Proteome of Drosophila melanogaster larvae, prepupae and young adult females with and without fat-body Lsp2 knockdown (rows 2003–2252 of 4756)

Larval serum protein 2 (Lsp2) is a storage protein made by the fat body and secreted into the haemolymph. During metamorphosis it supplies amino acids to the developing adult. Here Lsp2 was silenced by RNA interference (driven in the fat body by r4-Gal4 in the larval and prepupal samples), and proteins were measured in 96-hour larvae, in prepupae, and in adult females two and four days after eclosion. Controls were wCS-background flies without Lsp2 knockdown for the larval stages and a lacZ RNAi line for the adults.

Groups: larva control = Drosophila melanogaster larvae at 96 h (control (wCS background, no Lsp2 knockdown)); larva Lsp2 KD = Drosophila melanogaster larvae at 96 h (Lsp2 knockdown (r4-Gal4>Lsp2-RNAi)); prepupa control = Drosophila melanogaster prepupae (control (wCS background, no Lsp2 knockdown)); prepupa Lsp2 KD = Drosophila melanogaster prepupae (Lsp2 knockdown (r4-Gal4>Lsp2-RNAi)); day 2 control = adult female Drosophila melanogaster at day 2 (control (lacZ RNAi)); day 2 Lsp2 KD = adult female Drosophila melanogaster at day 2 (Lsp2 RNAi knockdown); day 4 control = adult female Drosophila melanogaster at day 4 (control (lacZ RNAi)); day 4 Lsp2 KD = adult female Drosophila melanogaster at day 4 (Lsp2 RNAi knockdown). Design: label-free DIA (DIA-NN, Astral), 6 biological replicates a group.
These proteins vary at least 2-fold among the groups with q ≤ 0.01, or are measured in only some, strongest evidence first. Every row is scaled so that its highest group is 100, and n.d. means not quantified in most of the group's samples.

| gene | protein name | larva control | larva Lsp2 KD | prepupa control | prepupa Lsp2 KD | day 2 control | day 2 Lsp2 KD | day 4 control | day 4 Lsp2 KD |
| --- | --- | --- | --- | --- | --- | --- | --- | --- | --- |
| nahoda | GH04942p | 40 | 47 | 48 | 50 | 100 | 91 | 92 | 93 |
| eIF4G1 | Eukaryotic translation initiation factor 4G1, isoform B | 84 | 80 | 88 | 100 | 42 | 42 | 43 | 40 |
| RluA-2 | RluA pseudouridine synthase 2, isoform C | 100 | 86 | 45 | 50 | 22 | 23 | 25 | 28 |
| LamC | Lamin-C | 90 | 100 | 83 | 74 | 40 | 40 | 40 | 43 |
| Dmel\CG9581 | GH19483p | 66 | 100 | 32 | 38 | 39 | 37 | 41 | 42 |
| Irp-1B | Iron regulatory protein 1B | 49 | 46 | 97 | 100 | 40 | 45 | 41 | 41 |
| AP-1-2beta | AP complex subunit beta | 54 | 57 | 40 | 42 | 94 | 100 | 95 | 100 |
| lambdaTry | LambdaTry | 42 | 100 | n.d. | 4 | n.d. | n.d. | n.d. | n.d. |
| MESK4 | LD15753p | n.d. | n.d. | 86 | 100 | 7 | n.d. | n.d. | n.d. |
| mRpL50 | Large ribosomal subunit protein mL50 | 22 | 47 | 74 | 68 | 82 | 75 | 100 | 87 |
| Dmel\CG9706 | Uncharacterized protein, isoform C | 67 | 85 | 78 | 100 | 29 | 32 | 28 | 29 |
| mRpL18 | Large ribosomal subunit protein uL18m | 97 | 100 | 59 | 57 | 30 | 32 | 43 | 40 |
| EG:171D11.2 | LD18126p | 30 | 34 | 31 | 41 | 100 | 89 | 84 | 85 |
| S6k | Ribosomal protein S6 kinase | 100 | 94 | 75 | 80 | 51 | 48 | 38 | 36 |
| fred | Friend of echinoid, isoform H | n.d. | n.d. | 18 | 24 | 100 | 89 | 89 | 90 |
| Hrd3 | HMG-coA reductase degradation 3, isoform A | 37 | 37 | 100 | 98 | 75 | 84 | 100 | 92 |
| mus201 | FI23547p1 | 84 | 100 | 48 | 34 | 16 | 24 | 35 | 34 |
| Coa7 | Cytochrome c oxidase assembly factor 7 homolog | 80 | 90 | 36 | 40 | 81 | 79 | 95 | 100 |
| Nagk | N-acetyl-D-glucosamine kinase | 69 | 69 | 43 | 32 | 97 | 98 | 97 | 100 |
| Raf | Raf homolog serine/threonine-protein kinase Raf | 46 | 47 | 40 | 42 | 97 | 89 | 97 | 100 |
| Cpr30F | Cuticular protein 30F | n.d. | n.d. | n.d. | 8 | 91 | 83 | 60 | 100 |
| Drsl4 | Dro4 protein | n.d. | n.d. | n.d. | n.d. | 18 | 22 | 72 | 100 |
| Gos28 | Golgi SNAP receptor complex member 1 | 100 | 79 | 62 | 71 | 42 | 39 | 24 | 28 |
| CG15407 | FI02831p | 52 | 100 | 20 | 37 | n.d. | n.d. | n.d. | n.d. |
| Ciz1 | Ciz1 zinc finger protein, isoform A | 100 | 97 | 59 | 56 | 39 | 41 | 41 | 44 |
| Tbh | Tyramine beta-hydroxylase | n.d. | n.d. | 16 | n.d. | 100 | 94 | 90 | 89 |
| Rho1 | Ras-like GTP-binding protein Rho1 | 63 | 100 | 33 | 35 | 50 | 50 | 48 | 52 |
| pAbp | Polyadenylate-binding protein | 94 | 100 | 68 | 58 | 40 | 39 | 42 | 42 |
| alpha-Est5 | Alpha-Esterase-5, isoform B | 36 | 37 | 96 | 100 | 64 | 64 | 53 | 37 |
| Dmel\CG5254 | Mitochondrial 2-oxodicarboxylate carrier | 31 | 35 | 100 | 96 | 41 | 45 | 39 | 39 |
| ClC-b | Chloride channel protein | 29 | 47 | 100 | 100 | 45 | 51 | 48 | 52 |
| CG7483 | Eukaryotic initiation factor 4A-III | 91 | 100 | 72 | 73 | 39 | 40 | 37 | 39 |
| ND-19 | NADH dehydrogenase [ubiquinone] 1 alpha subcomplex subunit 8 | 50 | 50 | 49 | 34 | 89 | 87 | 94 | 100 |
| Dmel\CG7408 | Uncharacterized protein, isoform B | 63 | 66 | 100 | 92 | 32 | 39 | 55 | 59 |
| MRG15 | NuA4 complex subunit EAF3 homolog | 94 | 100 | 53 | 49 | 34 | 33 | 39 | 41 |
| RpL6 | Large ribosomal subunit protein eL6 | 27 | 32 | 100 | 84 | 62 | 68 | 66 | 61 |
| Nup54 | Probable nucleoporin Nup54 | 91 | 100 | 74 | 69 | 35 | 38 | 39 | 41 |
| Bcs1 | Mitochondrial chaperone BCS1 | 36 | n.d. | 40 | 50 | 100 | 94 | 87 | 87 |
| TTLL12 | LD38689p | 100 | 90 | 72 | 70 | 53 | 51 | 37 | 36 |
| Dpck | Dephospho-CoA kinase | 89 | 100 | 33 | 44 | 45 | 46 | 57 | 57 |
| Dmel\CG4593 | Coiled-coil domain-containing protein 25 | 100 | 60 | 54 | 74 | 31 | 28 | 25 | 24 |
| Ggamma1 | Guanine nucleotide-binding protein subunit gamma-1 | n.d. | n.d. | 26 | 29 | 93 | 91 | 90 | 100 |
| Cypl | Peptidyl-prolyl cis-trans isomerase | n.d. | 15 | 99 | 100 | 39 | 37 | 47 | 49 |
| Sc2 | very-long-chain enoyl-CoA reductase | 85 | 92 | 100 | 86 | 36 | 43 | 38 | 38 |
| ple | Tyrosine 3-monooxygenase | 11 | 23 | 81 | 78 | 97 | 100 | 100 | 96 |
| svr | Carboxypeptidase D | 52 | 44 | 88 | 100 | 41 | 42 | 44 | 44 |
| Hyccin | GH21176p | 31 | 36 | 29 | 34 | 100 | 100 | 95 | 96 |
| cype | Cyclope, isoform A | 50 | 33 | 65 | 47 | 91 | 100 | 88 | 91 |
| Dmel\CG43346 | LD39232p2 | 58 | 50 | 36 | 35 | 97 | 100 | 72 | 77 |
| Dmel\CG6683 | LD07728p | n.d. | n.d. | 21 | 18 | 100 | 87 | 94 | 94 |
| Dmel\CG10911 | RE12410p | 29 | 100 | 16 | 14 | n.d. | n.d. | n.d. | n.d. |
| Dmel\CG2852 | Peptidyl-prolyl cis-trans isomerase | 56 | 49 | 100 | 81 | 49 | 48 | 41 | 39 |
| Appl | Amyloid-beta-like protein | n.d. | n.d. | 33 | 27 | 85 | 89 | 89 | 100 |
| Ant2 | ADP/ATP translocase | 50 | 100 | 89 | n.d. | 16 | 16 | 21 | 20 |
| O-fut1 | GDP-fucose protein O-fucosyltransferase 1 | 49 | 47 | 46 | 40 | 100 | 90 | 91 | 93 |
| Nf1 | Neurofibromin 1, isoform B | n.d. | n.d. | 31 | 29 | 91 | 97 | 96 | 100 |
| PMCA | Calcium-transporting ATPase | 81 | 90 | 44 | 39 | 92 | 100 | 93 | 92 |
| eIF2alpha | Eukaryotic translation initiation factor 2 subunit 1 | 91 | 100 | 79 | 81 | 43 | 41 | 44 | 41 |
| Ar5 | LD24679p | 48 | 41 | 71 | 68 | 100 | 92 | 97 | 88 |
| Dmel\CG14696 | Arrestin C-terminal-like domain-containing protein | 35 | n.d. | 34 | 32 | 100 | 100 | 54 | 66 |
| anon-EST:Posey262 | SD22308p | 100 | 80 | 42 | 65 | 28 | 27 | 26 | 26 |
| Rpt3 | 26S proteasome regulatory complex subunit p48A | 70 | 46 | 96 | 100 | 38 | 39 | 40 | 40 |
| koi | Klaroid protein | 41 | 46 | 48 | 51 | 81 | 90 | 87 | 100 |
| AspRS | Aspartate--tRNA ligase, cytoplasmic | 67 | 72 | 77 | 100 | 39 | 42 | 42 | 41 |
| Hsc70-4 | Heat shock 70 kDa protein cognate 4 | 55 | 64 | 100 | 96 | 40 | 41 | 39 | 38 |
| alc | Alicorn, isoform A | 78 | 100 | 37 | 43 | 32 | 31 | 30 | 30 |
| thoc6 | THO complex subunit 6 | 62 | 100 | 31 | 21 | 55 | 39 | 54 | 45 |
| Sox14 | Putative transcription factor SOX-14 | n.d. | n.d. | 100 | 100 | 23 | 23 | 20 | 18 |
| subdued | Anoctamin | 52 | 45 | 100 | 96 | 37 | 41 | 36 | 34 |
| Nup50 | Nuclear pore complex protein Nup50 | 77 | 100 | 41 | 42 | 33 | 32 | 35 | 33 |
| eff | Ubiquitin-conjugating enzyme E2-17 kDa | 18 | 24 | 100 | 82 | 77 | 76 | 64 | 65 |
| anon-WO0118547.344 | transketolase | 77 | 100 | 87 | 95 | 41 | 40 | 51 | 42 |
| Pgm2a | Phosphoglucomutase 2a | 99 | 100 | 64 | 83 | 40 | 41 | 39 | 36 |
| CG3960 | Uncharacterized protein, isoform I | 86 | 69 | 100 | 96 | 42 | 45 | 40 | 47 |
| nst | Phosphoacetylglucosamine mutase | 100 | 85 | 71 | 65 | 41 | 41 | 41 | 41 |
| mtd | Oxidation resistance protein 1 | 45 | 45 | 44 | 42 | 96 | 100 | 94 | 96 |
| ZnT49B | Proton-coupled zinc antiporter SLC30A9, mitochondrial | 44 | 42 | 37 | 39 | 100 | 83 | 77 | 79 |
| Evi5 | Ecotropic viral integration site 5 ortholog | 28 | 40 | 100 | 94 | 87 | 76 | 59 | 61 |
| Pex16 | Peroxisomal membrane protein PEX16 | 100 | 85 | 63 | 62 | 31 | 36 | 32 | 31 |
| Mtp | Microsomal triacylglycerol transfer protein | 50 | 42 | 98 | 100 | 54 | 60 | 50 | 41 |
| CG7346 | FI02074p | n.d. | n.d. | 15 | 34 | 79 | 66 | 96 | 100 |
| mahe | RNA helicase | 100 | 93 | 85 | 70 | 37 | 41 | 63 | 68 |
| RNaseZ | Ribonuclease Z, mitochondrial | n.d. | 36 | 28 | 29 | 100 | 95 | 75 | 72 |
| Alg9 | Alpha-1,2-mannosyltransferase Alg9 | 27 | n.d. | 33 | 35 | 87 | 90 | 100 | 93 |
| Dmel\CG12909 | CG12909 protein | 53 | 46 | 100 | 96 | 36 | 30 | 40 | 38 |
| Las | Lipoyl synthase, mitochondrial | 38 | 40 | 49 | 49 | 81 | 81 | 100 | 100 |
| Eb1 | Eb1, isoform A | 35 | 35 | 100 | 98 | 76 | 83 | 70 | 86 |
| BORCS7 | BLOC-1-related complex subunit 7 | 100 | 89 | 29 | 19 | 65 | 59 | 66 | 72 |
| Fit2 | Fermitin 2 | n.d. | n.d. | 38 | 36 | 99 | 97 | 92 | 100 |
| Rbp1-like | Rbp1-like, isoform B | n.d. | n.d. | 25 | 25 | 93 | 100 | 85 | 91 |
| PolD1 | DNA polymerase delta catalytic subunit | n.d. | n.d. | 100 | 80 | 26 | 24 | 34 | 36 |
| alpha-Est2 | Alpha-Esterase-2, isoform A | 50 | 38 | 70 | 100 | 58 | 22 | 57 | 30 |
| primo-1 | Low molecular weight phosphotyrosine protein phosphatase 1 | 31 | 32 | 100 | 86 | 55 | 59 | 42 | 39 |
| Myo31DF | Unconventional myosin ID | 99 | 100 | 67 | 71 | 42 | 45 | 43 | 45 |
| wap | DDB1- and CUL4-associated factor 7 | 32 | n.d. | 52 | 51 | 99 | 95 | 93 | 100 |
| Herp | Homocysteine-induced endoplasmic reticulum protein, isoform A | 100 | 77 | 29 | 28 | 25 | 20 | 32 | 31 |
| Slbp | Histone RNA hairpin-binding protein | n.d. | n.d. | 100 | 86 | 28 | 28 | 21 | 26 |
| Dmel\CG5506 | LP12049p | 91 | 100 | 30 | 16 | n.d. | n.d. | n.d. | n.d. |
| RpS24 | 40S ribosomal protein S24 | 41 | 25 | 61 | 35 | 100 | 98 | 76 | 83 |
| eas | Ethanolamine kinase | 54 | 56 | 46 | 34 | 82 | 100 | 68 | 67 |
| GH05741 | Carboxylic ester hydrolase | n.d. | n.d. | 31 | 100 | 55 | 12 | 99 | 24 |
| Picot | Putative inorganic phosphate cotransporter | 27 | 34 | 39 | 33 | 89 | 80 | 100 | 86 |
| HPS1 | GH27401p | 47 | 44 | 31 | 30 | 100 | 95 | 100 | 98 |
| Glt | Glutactin | 32 | 38 | 100 | 86 | 72 | 71 | 77 | 73 |
| Arp3 | Actin-related protein 3 | 37 | 36 | 50 | 47 | 100 | 92 | 95 | 99 |
| CG13096 | Ribosomal L1 domain-containing protein CG13096 | 87 | 89 | 100 | 89 | 50 | 47 | 44 | 37 |
| MED19 | Mediator of RNA polymerase II transcription subunit 19 | n.d. | n.d. | 35 | 19 | 100 | 93 | 90 | 99 |
| Dmel\CG8032 | LD37279p | 14 | n.d. | 36 | 39 | 87 | 100 | 81 | 88 |
| Pomp | GEO05038p1 | n.d. | n.d. | 100 | 74 | 23 | 26 | 28 | 33 |
| CG4456 | Rhodanese domain-containing protein CG4456 | n.d. | n.d. | 65 | 100 | 33 | 19 | 28 | 19 |
| BNIP3 | BNIP3, isoform C | n.d. | n.d. | 75 | 100 | 32 | 35 | 29 | 31 |
| CG9338 | UPAR/Ly6 domain-containing protein CG9338 | 37 | 69 | 45 | 35 | 100 | 91 | 91 | 96 |
| spirit | GH03360p | n.d. | n.d. | 100 | 56 | 15 | 16 | 13 | 11 |
| CG3591 | Uncharacterized protein | 84 | 100 | 17 | 14 | n.d. | n.d. | n.d. | n.d. |
| 128up | Guanylate binding protein 128up | 100 | 72 | 73 | 77 | 37 | 40 | 34 | 36 |
| Dpit47 | DNA polymerase interacting tetratricopeptide repeat-containing, protein of 47 kDa | 100 | 100 | 58 | 55 | 38 | 34 | 38 | 32 |
| Lk | Leucokinin | 100 | 93 | 45 | 53 | 18 | 22 | 17 | 17 |
| pelo | Protein pelota | 100 | 95 | 47 | 49 | 35 | 44 | 34 | 34 |
| Cpr51A | Cuticular protein 51A | 61 | 41 | 100 | 78 | 31 | 31 | 29 | 37 |
| DS00929.7 | Fibrinogen C-terminal domain-containing protein | n.d. | n.d. | 2 | n.d. | 13 | n.d. | 100 | 79 |
| Pka-R1 | Protein kinase, cAMP-dependent, regulatory subunit type 1, isoform O | 77 | 100 | 48 | 51 | 33 | 34 | 33 | 35 |
| CC4 | LD36501p | 27 | n.d. | 47 | 34 | 79 | 83 | 83 | 100 |
| Dmel\CG17752 | LP04053p | 34 | 100 | n.d. | 7 | n.d. | n.d. | n.d. | n.d. |
| Dmel\CG8323 | RE38146p | 62 | 77 | 34 | 39 | 90 | 92 | 100 | 95 |
| Bdbt | Protein Bride of doubletime | n.d. | n.d. | 30 | 29 | 100 | 94 | 72 | 65 |
| CG33090 | Non-lysosomal glucosylceramidase | 53 | 63 | 30 | 37 | 100 | 94 | 94 | 94 |
| PGRP-SD | Peptidoglycan-recognition protein SD | 73 | 51 | 100 | 54 | 28 | 27 | 58 | 36 |
| EG:152A3.3 | EG:152A3.3 protein | n.d. | n.d. | 34 | 22 | 100 | 89 | 57 | 64 |
| Mterf4 | RE18748p | 35 | 41 | 31 | 40 | 43 | 43 | 100 | 99 |
| mod | DNA-binding protein modulo | 100 | 96 | 68 | 57 | 48 | 45 | 42 | 39 |
| Setd3 | Actin-histidine N-methyltransferase | 40 | 40 | 100 | 91 | 45 | 49 | 50 | 53 |
| Gbs-70E | Protein phosphatase 1 regulatory subunit | 57 | 49 | 34 | 28 | 62 | 61 | 100 | 89 |
| IRSp53 | Insulin receptor substrate 53 kDa, isoform A | 52 | 55 | 47 | 40 | 95 | 100 | 73 | 82 |
| mindy3 | Ubiquitin carboxyl-terminal hydrolase MINDY-3 homolog | n.d. | n.d. | 31 | 40 | 100 | 96 | 85 | 95 |
| Dmel\CG7556 | GH07340p | 45 | 41 | 100 | 95 | 39 | 43 | 38 | 37 |
| CG7866 | LD17744p1 | 100 | 59 | 33 | 22 | 18 | 16 | 13 | 19 |
| Ugt36D1 | UDP-glucuronosyltransferase | 25 | 47 | 78 | 100 | 89 | 92 | 80 | 93 |
| Dmel\CG32536 | LD05272p | 85 | 98 | 100 | 80 | 29 | 29 | 28 | 33 |
| Reg-2 | Rhythmically expressed gene 2 protein | 36 | 39 | 68 | 100 | 80 | 92 | 68 | 54 |
| Sod3 | Extracellular superoxide dismutase [Cu-Zn] | 43 | 34 | 50 | 41 | 100 | 89 | 85 | 79 |
| Ubc7 | Ubiquitin-conjugating enzyme E2 S | 49 | 56 | 28 | 31 | 100 | 99 | 75 | 77 |
| su(Hw) | Zinc finger protein su(Hw) | 100 | 92 | 68 | 67 | 42 | 43 | 40 | 37 |
| GM130 | Golgi matrix protein 130 kD | 85 | 95 | 76 | 100 | 38 | 38 | 39 | 39 |
| beat-IIb | Beaten path IIb, isoform C | n.d. | n.d. | 20 | 21 | 100 | 95 | 91 | 90 |
| Gmd | GDP-mannose 4,6 dehydratase | 59 | 64 | 93 | 100 | 39 | 39 | 33 | 37 |
| Tif-IA | LD10456p | 100 | 66 | 23 | 22 | 25 | 28 | n.d. | 14 |
| rdo | GH07373p | n.d. | n.d. | 27 | 29 | 83 | 85 | 92 | 100 |
| Dmel\CG15908 | Synaptic plasticity regulator PANTS | 85 | 100 | 38 | 31 | 58 | 47 | 72 | 68 |
| arm | Armadillo segment polarity protein | 41 | 41 | 56 | 53 | 100 | 94 | 96 | 99 |
| Cyp4d8 | Cytochrome P450 4d8 | 100 | 81 | 63 | 77 | 28 | 29 | 33 | 23 |
| CG2614 | eEF1A lysine and N-terminal methyltransferase homolog | 81 | 71 | 100 | 94 | 42 | 25 | 32 | 30 |
| Dmel\CG2924 | LD28546p | 84 | 63 | 87 | 100 | 33 | 33 | 26 | 25 |
| Dmel\CG1637 | Purple acid phosphatase | 92 | 100 | 99 | 89 | 33 | 39 | 49 | 52 |
| cyri | GH09096p | 45 | 39 | 54 | 50 | 97 | 100 | 91 | 93 |
| Tpst | Protein-tyrosine sulfotransferase | n.d. | n.d. | 33 | 30 | 99 | 100 | 82 | 72 |
| Dmel\CG3847 | LD24968p | 68 | 61 | 30 | 29 | 100 | 92 | 79 | 80 |
| kek5 | Kekkon 5, isoform A | 38 | 39 | 94 | 85 | 100 | 95 | 97 | 100 |
| Dmel\CG16721 | LD23868p | 44 | 31 | 62 | 58 | 97 | 100 | 46 | 46 |
| Dmel\CG18135 | Uncharacterized protein, isoform D | 44 | 36 | 100 | 95 | 47 | 44 | 56 | 54 |
| Vha44 | V-type proton ATPase subunit C | 88 | 100 | 91 | 90 | 45 | 56 | 43 | 46 |
| Epg5 | Ectopic P granules protein 5 homolog | 44 | 40 | 93 | 100 | 65 | 72 | 61 | 58 |
| Dmel\CG7768 | Peptidyl-prolyl cis-trans isomerase | n.d. | n.d. | 100 | 13 | 14 | 15 | 9 | 10 |
| l(2)10685 | NOL1/NOP2/Sun domain family member 4 | 96 | 85 | 34 | 44 | 38 | 38 | 100 | 99 |
| Vha68-2 | V-type proton ATPase catalytic subunit A isoform 2 | 47 | 46 | 100 | 97 | 41 | 42 | 41 | 43 |
| Dmel\CG12279 | Sulfurtransferase | 43 | 46 | 35 | 38 | 96 | 86 | 100 | 97 |
| Hr96 | Nuclear hormone receptor HR96 | 81 | 100 | 25 | 23 | 16 | 15 | 10 | 14 |
| Fim | Fimbrin | 93 | 100 | 73 | 78 | 43 | 47 | 44 | 45 |
| Paip1 | Uncharacterized protein, isoform E | 75 | 70 | 100 | 97 | 37 | 40 | 47 | 47 |
| MSBP | LD12946p | 33 | 34 | 84 | 100 | 48 | 55 | 54 | 59 |
| DSCR3 | Vacuolar protein sorting-associated protein 26C | n.d. | n.d. | 29 | 26 | 100 | 99 | 88 | 89 |
| Mpv17 | Mitochondrial inner membrane protein Mpv17 | 100 | 100 | 28 | 40 | 66 | 74 | 55 | 55 |
| CG31063 | Uridine diphosphate glucose pyrophosphatase NUDT14 | 95 | 100 | 39 | 42 | 36 | 37 | 38 | 36 |
| fabp | Fatty acid binding protein, isoform B | 100 | 63 | 63 | 41 | 30 | 40 | 36 | 37 |
| Acbp8 | LD35087p | n.d. | n.d. | 31 | 29 | 100 | 93 | 79 | 79 |
| Sap-r | BcDNA.GH08312 | 46 | 38 | 86 | 100 | 49 | 51 | 48 | 49 |
| Ctu1 | Cytoplasmic tRNA 2-thiolation protein 1 | 100 | 94 | 28 | 38 | 60 | 61 | 46 | 50 |
| HmgD | High mobility group protein D | 86 | 100 | 52 | 59 | 32 | 29 | 37 | 35 |
| pn | EG:152A3.5 protein (Fbgn0003116 | n.d. | n.d. | 26 | 25 | 65 | 61 | 100 | 91 |
| Dmel\CG1635 | LD44914p | 24 | 36 | 54 | 64 | 89 | 100 | 85 | 86 |
| kmr | Kramer, isoform I | n.d. | n.d. | 29 | 29 | 83 | 81 | 95 | 100 |
| CHKov2 | CHK domain ov2 | 29 | 29 | 61 | 72 | 52 | 63 | 97 | 100 |
| p115 | General vesicular transport factor p115 | 72 | 54 | 92 | 100 | 35 | 35 | 33 | 34 |
| RhoGDI | Rho GDP-dissociation inhibitor 3 | 51 | 38 | 100 | 82 | 37 | 38 | 38 | 40 |
| Mcad | Medium-chain specific acyl-CoA dehydrogenase, mitochondrial | 100 | 66 | 48 | 33 | 40 | 34 | 63 | 54 |
| Sema2a | Semaphorin-2A | 32 | 34 | 100 | 85 | 69 | 74 | 53 | 57 |
| Sec24AB | Secretory 24AB, isoform C | 100 | 98 | 50 | 54 | 46 | 46 | 40 | 44 |
| Ar1 | Aldo-keto reductase 1B | 91 | 100 | 39 | 39 | 46 | 45 | 65 | 55 |
| Pfdn4 | Probable prefoldin subunit 4 | 84 | 100 | 61 | 49 | 26 | 29 | 27 | 26 |
| GstZ2 | Probable maleylacetoacetate isomerase 2 | 100 | 79 | 31 | 35 | 72 | 65 | 99 | 89 |
| ImpL2 | Neural/ectodermal development factor IMP-L2 | 32 | 44 | 37 | 55 | 92 | 100 | 72 | 77 |
| Gmer | Probable GDP-L-fucose synthase | 100 | 83 | 87 | 84 | 38 | 40 | 47 | 50 |
| sdk | Sidekick, isoform G | 43 | 44 | 67 | 58 | 100 | 80 | 82 | 68 |
| Dcr-1 | Endoribonuclease Dcr-1 | 100 | 95 | 44 | 45 | 35 | 31 | 36 | 37 |
| Rbsn-5 | LD29542p | 32 | 29 | 69 | 71 | 100 | 95 | 89 | 90 |
| TBC1d7 | TBC1 domain family member 7 | 98 | 100 | 26 | 36 | 26 | 32 | 31 | 27 |
| Rrp46 | FI06805p | n.d. | n.d. | 28 | 29 | 100 | 88 | 89 | 78 |
| Est-Q | Carboxylic ester hydrolase | 23 | n.d. | 23 | 21 | 33 | 31 | 100 | 72 |
| alpha-Man-Ib | alpha-1,2-Mannosidase | n.d. | 42 | 95 | 100 | 33 | 41 | 37 | 36 |
| Cyp9f2 | Probable cytochrome P450 9f2 | 39 | 35 | 57 | 72 | 53 | 63 | 85 | 100 |
| Nt5b | 5' nucleotidase B, isoform E | 34 | 35 | 52 | 65 | 89 | 95 | 100 | 96 |
| Pex23 | Tectonin beta-propeller repeat-containing protein | 44 | 47 | 30 | 29 | 100 | 89 | 88 | 91 |
| sov | Small ovary, isoform A | 86 | 71 | 99 | 100 | 34 | 33 | 31 | 20 |
| Syp | Syncrip, isoform J | 54 | 41 | 88 | 78 | 98 | 100 | 95 | 98 |
| CG11334 | Methylthioribose-1-phosphate isomerase | 42 | 47 | 67 | 80 | 91 | 100 | 38 | 37 |
| Dmel\CG2875 | LD21615p | 67 | 62 | 100 | 92 | 42 | 47 | 33 | 30 |
| Jhedup | Carboxylic ester hydrolase | 19 | n.d. | 12 | n.d. | 78 | 99 | 90 | 100 |
| Dmel\CG1578 | Diphthine--ammonia ligase | 43 | 39 | 60 | 64 | 82 | 85 | 98 | 100 |
| ABCB7 | Iron-sulfur clusters transporter ABCB7, mitochondrial | 82 | 100 | 36 | 48 | 46 | 46 | 39 | 40 |
| CG8446-RE | FI15274p1 | 44 | 39 | 40 | 44 | 100 | 97 | 93 | 99 |
| vari | Varicose, isoform E | 51 | 49 | 44 | 44 | 90 | 94 | 97 | 100 |
| Glug | Uncharacterized protein, isoform A | 36 | 38 | 100 | 52 | 50 | 55 | 65 | 80 |
| AhcyL2 | Adenosylhomocysteinase-like 2 | 74 | 68 | 100 | 100 | 36 | 36 | 37 | 39 |
| SP1029 | Aminopeptidase | 44 | 47 | 98 | 88 | 98 | 100 | 73 | 79 |
| Snx6 | Sorting nexin 6, isoform B | 45 | 42 | 76 | 87 | 100 | 92 | 88 | 86 |
| anon-SAGE:Wang-045 | Uncharacterized protein | n.d. | n.d. | n.d. | n.d. | 21 | 14 | 100 | 74 |
| garz | Gartenzwerg, isoform C | 100 | 90 | 70 | 75 | 43 | 47 | 43 | 42 |
| Dyb | Dystrobrevin | 39 | 41 | 53 | 50 | 100 | 95 | 94 | 94 |
| Dmel\CG13097 | U3 small nucleolar ribonucleoprotein protein MPP10 | 97 | 100 | 65 | 59 | 37 | 40 | 34 | 32 |
| Ndc1 | Nucleoporin Ndc1 | 82 | 100 | 61 | 57 | 35 | 33 | 36 | 31 |
| Dmel\CG31637 | LD35051p | 42 | 30 | 30 | 34 | 100 | 90 | 82 | 86 |
| Dmel\CG15506 | Uncharacterized protein | n.d. | n.d. | 31 | 19 | 100 | 94 | 51 | 60 |
| drn | Doctor no, isoform B | 100 | 98 | 50 | 46 | 31 | 38 | 36 | 33 |
| FucTB | Alpha-(1,3)-fucosyltransferase B | 55 | 49 | 86 | 100 | 33 | 30 | 29 | 27 |
| Dmel\CG12301 | LD31322p | 100 | 93 | 64 | 59 | 34 | 37 | 38 | 34 |
| nop5 | Nucleolar protein 58 | 46 | 44 | 95 | 83 | 100 | 98 | 73 | 69 |
| Tep4 | Thioester-containing protein 4, isoform B | 66 | 55 | 100 | 95 | 49 | 44 | 48 | 40 |
| Atg9 | Autophagy-related protein 9 | 41 | 30 | 94 | 100 | 49 | 47 | 56 | 55 |
| TrxT | GEO13083p1 | n.d. | 24 | 100 | n.d. | 15 | 16 | 13 | 12 |
| Dmel\CG9921 | RE16337p | 95 | 100 | 34 | 30 | 66 | 64 | 93 | 95 |
| Adsl | Adenylosuccinate lyase | 40 | 39 | 99 | 100 | 65 | 69 | 73 | 71 |
| SPH198 | Uncharacterized protein, isoform A | n.d. | n.d. | 23 | 14 | 100 | 95 | 85 | 90 |
| CG17159 | RE57644p | n.d. | n.d. | 17 | 24 | 99 | 84 | 100 | 99 |
| Dmel\CG6830 | RE03989p | 62 | 100 | 51 | 87 | 34 | 36 | 50 | 62 |
| Rab39 | FI07418p | 42 | 39 | 39 | 44 | 94 | 100 | 86 | 82 |
| Ar7 | FI19917p1 | 33 | 38 | 39 | 27 | 100 | 94 | 74 | 68 |
| ClC-c | Chloride channel protein | 87 | 100 | 58 | 94 | 39 | 39 | 39 | 39 |
| ND-PDSW | NADH dehydrogenase [ubiquinone] 1 beta subcomplex subunit 10 | 65 | 42 | 58 | 35 | 95 | 100 | 89 | 90 |
| wrm2 | Wurmchen 2, isoform A | n.d. | n.d. | 34 | 31 | 86 | 91 | 100 | 96 |
| TyrRS | Tyrosine--tRNA ligase | 92 | 80 | 100 | 94 | 50 | 53 | 47 | 44 |
| T3dh | Probable hydroxyacid-oxoacid transhydrogenase, mitochondrial | 100 | 70 | 77 | 74 | 38 | 42 | 45 | 40 |
| Dmel\CG7011 | Endoplasmic reticulum-Golgi intermediate compartment protein 3 | 57 | 46 | 100 | 99 | 42 | 39 | 38 | 35 |
| ND-15 | GH23780p | 86 | 30 | 95 | 100 | 39 | 38 | 36 | 35 |
| Dmel\CG17032 | RE41485p | 59 | 50 | 100 | 96 | 43 | 52 | 32 | 37 |
| fbl | Fumble, isoform B | 100 | 85 | 54 | 57 | 43 | 50 | 36 | 40 |
| Rpn9 | 26S proteasome non-ATPase regulatory subunit 13 | 38 | 37 | 100 | 99 | 54 | 56 | 56 | 58 |
| AIMP1 | AaRS-interacting multifunctional protein 1 | 100 | 62 | 41 | 40 | 41 | 39 | 37 | 33 |
| AnxB9 | Annexin B9 | 89 | 100 | 54 | 50 | 43 | 48 | 45 | 47 |
| Obsc | Protein Obscurin | 95 | 78 | 100 | 84 | 44 | 49 | 46 | 53 |
| sad | Cytochrome P450 315a1, mitochondrial | 14 | 43 | 30 | 100 | n.d. | n.d. | n.d. | n.d. |
| Dmel\CG10616 | Uncharacterized protein, isoform B | 100 | 99 | 59 | 56 | 39 | 43 | 41 | 41 |